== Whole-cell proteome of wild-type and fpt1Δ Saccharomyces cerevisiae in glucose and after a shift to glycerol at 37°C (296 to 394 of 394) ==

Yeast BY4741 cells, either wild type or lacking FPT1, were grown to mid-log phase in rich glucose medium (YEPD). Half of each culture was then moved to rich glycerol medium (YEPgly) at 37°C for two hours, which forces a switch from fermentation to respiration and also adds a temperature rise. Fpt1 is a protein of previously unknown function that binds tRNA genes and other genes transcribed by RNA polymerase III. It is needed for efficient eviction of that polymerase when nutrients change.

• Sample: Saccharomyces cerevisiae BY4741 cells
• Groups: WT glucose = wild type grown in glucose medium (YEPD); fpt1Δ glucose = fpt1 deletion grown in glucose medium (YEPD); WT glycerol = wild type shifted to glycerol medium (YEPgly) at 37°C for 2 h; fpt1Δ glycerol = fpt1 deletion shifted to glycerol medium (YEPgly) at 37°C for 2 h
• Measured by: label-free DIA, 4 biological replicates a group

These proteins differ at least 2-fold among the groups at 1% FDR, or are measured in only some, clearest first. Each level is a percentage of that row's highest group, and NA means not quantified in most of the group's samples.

• QCR8: WT glucose = 46, fpt1Δ glucose = 44, WT glycerol = 97, fpt1Δ glycerol = 100
• UBX3: WT glucose = 47, fpt1Δ glucose = 37, WT glycerol = 84, fpt1Δ glycerol = 100
• TGL1: WT glucose = 55, fpt1Δ glucose = 47, WT glycerol = 95, fpt1Δ glycerol = 100
• MSN2: WT glucose = 96, fpt1Δ glucose = 100, WT glycerol = 49, fpt1Δ glycerol = 56
• CCE1: WT glucose = 28, fpt1Δ glucose = 73, WT glycerol = 76, fpt1Δ glycerol = 100
• YPR098C: WT glucose = 46, fpt1Δ glucose = 46, WT glycerol = 98, fpt1Δ glycerol = 100
• PIF1: WT glucose = 90, fpt1Δ glucose = 100, WT glycerol = 48, fpt1Δ glycerol = 49
• PDR12: WT glucose = 100, fpt1Δ glucose = 87, WT glycerol = 50, fpt1Δ glycerol = 48
• QCR7: WT glucose = 53, fpt1Δ glucose = 41, WT glycerol = 100, fpt1Δ glycerol = 82
• YDR222W: WT glucose = 100, fpt1Δ glucose = 88, WT glycerol = NA, fpt1Δ glycerol = 20
• RCR2: WT glucose = 55, fpt1Δ glucose = 37, WT glycerol = 98, fpt1Δ glycerol = 100
• DBF4: WT glucose = 100, fpt1Δ glucose = 89, WT glycerol = 45, fpt1Δ glycerol = 30
• ATG7: WT glucose = 46, fpt1Δ glucose = 34, WT glycerol = 91, fpt1Δ glycerol = 100
• RIP1: WT glucose = 46, fpt1Δ glucose = 40, WT glycerol = 100, fpt1Δ glycerol = 79
• CYT1: WT glucose = 55, fpt1Δ glucose = 49, WT glycerol = 100, fpt1Δ glycerol = 83
• JJJ2: WT glucose = 95, fpt1Δ glucose = 100, WT glycerol = 36, fpt1Δ glycerol = 44
• YBR285W: WT glucose = 100, fpt1Δ glucose = 41, WT glycerol = 39, fpt1Δ glycerol = 40
• KNS1: WT glucose = NA, fpt1Δ glucose = 39, WT glycerol = 100, fpt1Δ glycerol = 96
• YPL247C: WT glucose = 48, fpt1Δ glucose = 40, WT glycerol = 92, fpt1Δ glycerol = 100
• YLR271W: WT glucose = 47, fpt1Δ glucose = 41, WT glycerol = 84, fpt1Δ glycerol = 100
• OPI10: WT glucose = 54, fpt1Δ glucose = 48, WT glycerol = 100, fpt1Δ glycerol = 99
• YCR061W: WT glucose = 48, fpt1Δ glucose = 56, WT glycerol = 100, fpt1Δ glycerol = 99
• RKM5: WT glucose = 25, fpt1Δ glucose = 100, WT glycerol = 52, fpt1Δ glycerol = 82
• EGT2: WT glucose = 100, fpt1Δ glucose = 78, WT glycerol = 38, fpt1Δ glycerol = 32
• URA10: WT glucose = 29, fpt1Δ glucose = 37, WT glycerol = 100, fpt1Δ glycerol = 76
• YOL036W: WT glucose = 100, fpt1Δ glucose = 86, WT glycerol = 53, fpt1Δ glycerol = 49
• MIF2: WT glucose = 99, fpt1Δ glucose = 100, WT glycerol = 50, fpt1Δ glycerol = 45
• PTP3: WT glucose = 100, fpt1Δ glucose = 95, WT glycerol = 53, fpt1Δ glycerol = 49
• MTC2: WT glucose = 100, fpt1Δ glucose = 94, WT glycerol = 57, fpt1Δ glycerol = 45
• ARG80: WT glucose = 88, fpt1Δ glucose = 100, WT glycerol = 31, fpt1Δ glycerol = 36
• RMD5: WT glucose = 49, fpt1Δ glucose = 48, WT glycerol = 98, fpt1Δ glycerol = 100
• RRD2: WT glucose = 58, fpt1Δ glucose = 49, WT glycerol = 99, fpt1Δ glycerol = 100
• YBR241C: WT glucose = 32, fpt1Δ glucose = 34, WT glycerol = 88, fpt1Δ glycerol = 100
• BIO2: WT glucose = 100, fpt1Δ glucose = 99, WT glycerol = 53, fpt1Δ glycerol = 50
• ODC1: WT glucose = 56, fpt1Δ glucose = 48, WT glycerol = 100, fpt1Δ glycerol = 88
• CRG1: WT glucose = 34, fpt1Δ glucose = 63, WT glycerol = 100, fpt1Δ glycerol = 97
• HCM1: WT glucose = 100, fpt1Δ glucose = 100, WT glycerol = 33, fpt1Δ glycerol = 43
• SLD2: WT glucose = 92, fpt1Δ glucose = 100, WT glycerol = 35, fpt1Δ glycerol = 53
• QCR10: WT glucose = 48, fpt1Δ glucose = 41, WT glycerol = 100, fpt1Δ glycerol = 77
• SRB7: WT glucose = 82, fpt1Δ glucose = 100, WT glycerol = 50, fpt1Δ glycerol = 55
• YBL029C-A: WT glucose = 47, fpt1Δ glucose = 37, WT glycerol = 84, fpt1Δ glycerol = 100
• RNH203: WT glucose = 98, fpt1Δ glucose = 100, WT glycerol = 46, fpt1Δ glycerol = 65
• CSM3: WT glucose = 100, fpt1Δ glucose = 96, WT glycerol = 50, fpt1Δ glycerol = 45
• PUS9: WT glucose = 88, fpt1Δ glucose = 100, WT glycerol = 40, fpt1Δ glycerol = 41
• YGP1: WT glucose = 49, fpt1Δ glucose = 48, WT glycerol = 100, fpt1Δ glycerol = 95
• IMA2: WT glucose = 50, fpt1Δ glucose = 31, WT glycerol = 82, fpt1Δ glycerol = 100
• MSF1: WT glucose = 55, fpt1Δ glucose = 48, WT glycerol = 100, fpt1Δ glycerol = 96
• NCA2: WT glucose = 47, fpt1Δ glucose = 49, WT glycerol = 100, fpt1Δ glycerol = 97
• KAP120: WT glucose = 43, fpt1Δ glucose = 60, WT glycerol = 81, fpt1Δ glycerol = 100
• MRX6: WT glucose = 98, fpt1Δ glucose = 100, WT glycerol = 45, fpt1Δ glycerol = 57
• UBC8: WT glucose = 48, fpt1Δ glucose = 49, WT glycerol = 97, fpt1Δ glycerol = 100
• TRE1: WT glucose = 97, fpt1Δ glucose = 100, WT glycerol = 47, fpt1Δ glycerol = 29
• GIC2: WT glucose = 100, fpt1Δ glucose = 96, WT glycerol = 62, fpt1Δ glycerol = 31
• SWD1: WT glucose = 100, fpt1Δ glucose = 83, WT glycerol = 69, fpt1Δ glycerol = 45
• ACH1: WT glucose = 57, fpt1Δ glucose = 47, WT glycerol = 100, fpt1Δ glycerol = 74
• YDL183C: WT glucose = 45, fpt1Δ glucose = 54, WT glycerol = 100, fpt1Δ glycerol = 83
• CHS2: WT glucose = 76, fpt1Δ glucose = 100, WT glycerol = 47, fpt1Δ glycerol = 46
• SWI5: WT glucose = 93, fpt1Δ glucose = 100, WT glycerol = 42, fpt1Δ glycerol = 46
• FYV10: WT glucose = 44, fpt1Δ glucose = 57, WT glycerol = 100, fpt1Δ glycerol = 96
• NRM1: WT glucose = 100, fpt1Δ glucose = 97, WT glycerol = 49, fpt1Δ glycerol = 38
• HUL5: WT glucose = 50, fpt1Δ glucose = 61, WT glycerol = 100, fpt1Δ glycerol = 97
• QCR9: WT glucose = 46, fpt1Δ glucose = 41, WT glycerol = 100, fpt1Δ glycerol = 92
• YLR345W: WT glucose = 40, fpt1Δ glucose = 62, WT glycerol = 100, fpt1Δ glycerol = 91
• JEN1: WT glucose = 56, fpt1Δ glucose = 43, WT glycerol = 100, fpt1Δ glycerol = 84
• MET8: WT glucose = 91, fpt1Δ glucose = 100, WT glycerol = 50, fpt1Δ glycerol = 50
• YMR114C: WT glucose = 44, fpt1Δ glucose = 53, WT glycerol = 100, fpt1Δ glycerol = 96
• HOF1: WT glucose = 50, fpt1Δ glucose = 34, WT glycerol = 100, fpt1Δ glycerol = 95
• BMT2: WT glucose = 60, fpt1Δ glucose = 100, WT glycerol = 41, fpt1Δ glycerol = 51
• COX4: WT glucose = 56, fpt1Δ glucose = 49, WT glycerol = 100, fpt1Δ glycerol = 88
• YKL065W-A: WT glucose = 53, fpt1Δ glucose = 38, WT glycerol = 100, fpt1Δ glycerol = 98
• DUS4: WT glucose = 100, fpt1Δ glucose = 86, WT glycerol = 59, fpt1Δ glycerol = 48
• SPE1: WT glucose = 98, fpt1Δ glucose = 100, WT glycerol = 49, fpt1Δ glycerol = 52
• ABZ1: WT glucose = 49, fpt1Δ glucose = 63, WT glycerol = 93, fpt1Δ glycerol = 100
• ENV7: WT glucose = 49, fpt1Δ glucose = 57, WT glycerol = 97, fpt1Δ glycerol = 100
• TSC10: WT glucose = 94, fpt1Δ glucose = 100, WT glycerol = 50, fpt1Δ glycerol = 52
• HMX1: WT glucose = 36, fpt1Δ glucose = 50, WT glycerol = 100, fpt1Δ glycerol = 93
• CCC2: WT glucose = 100, fpt1Δ glucose = 96, WT glycerol = 58, fpt1Δ glycerol = 44
• EAR1: WT glucose = 99, fpt1Δ glucose = 100, WT glycerol = 45, fpt1Δ glycerol = 53
• KIP2: WT glucose = 100, fpt1Δ glucose = 77, WT glycerol = 57, fpt1Δ glycerol = 44
• TY2B-DR1: WT glucose = 100, fpt1Δ glucose = 89, WT glycerol = 45, fpt1Δ glycerol = 43
• SPO7: WT glucose = 100, fpt1Δ glucose = 83, WT glycerol = NA, fpt1Δ glycerol = 43
• SNZ1: WT glucose = 50, fpt1Δ glucose = 49, WT glycerol = 100, fpt1Δ glycerol = 59
• CSE4: WT glucose = 100, fpt1Δ glucose = 81, WT glycerol = 54, fpt1Δ glycerol = 40
• ISM1: WT glucose = 42, fpt1Δ glucose = 66, WT glycerol = 96, fpt1Δ glycerol = 100
• ROY1: WT glucose = 44, fpt1Δ glucose = 54, WT glycerol = 83, fpt1Δ glycerol = 100
• COX8: WT glucose = 51, fpt1Δ glucose = 47, WT glycerol = 100, fpt1Δ glycerol = 87
• PDS1: WT glucose = 85, fpt1Δ glucose = 100, WT glycerol = 48, fpt1Δ glycerol = 51
• YAP6: WT glucose = 49, fpt1Δ glucose = 57, WT glycerol = 100, fpt1Δ glycerol = 93
• ASH1: WT glucose = 89, fpt1Δ glucose = 100, WT glycerol = 53, fpt1Δ glycerol = 48
• EMI1: WT glucose = 100, fpt1Δ glucose = 96, WT glycerol = 49, fpt1Δ glycerol = 54
• TEM1: WT glucose = 100, fpt1Δ glucose = 90, WT glycerol = 42, fpt1Δ glycerol = 45
• YNL058C: WT glucose = 92, fpt1Δ glucose = 100, WT glycerol = 46, fpt1Δ glycerol = 53
• STE5: WT glucose = 87, fpt1Δ glucose = 100, WT glycerol = 42, fpt1Δ glycerol = 57
• DIF1: WT glucose = 49, fpt1Δ glucose = 66, WT glycerol = 94, fpt1Δ glycerol = 100
• YRR1: WT glucose = 59, fpt1Δ glucose = 46, WT glycerol = 100, fpt1Δ glycerol = 76
• AIM39: WT glucose = 69, fpt1Δ glucose = 50, WT glycerol = 100, fpt1Δ glycerol = 71
• YJR107C-A: WT glucose = 66, fpt1Δ glucose = 100, WT glycerol = 48, fpt1Δ glycerol = 53
• MRX8: WT glucose = 100, fpt1Δ glucose = 92, WT glycerol = 54, fpt1Δ glycerol = 49
• FIR1: WT glucose = 100, fpt1Δ glucose = 100, WT glycerol = 80, fpt1Δ glycerol = 50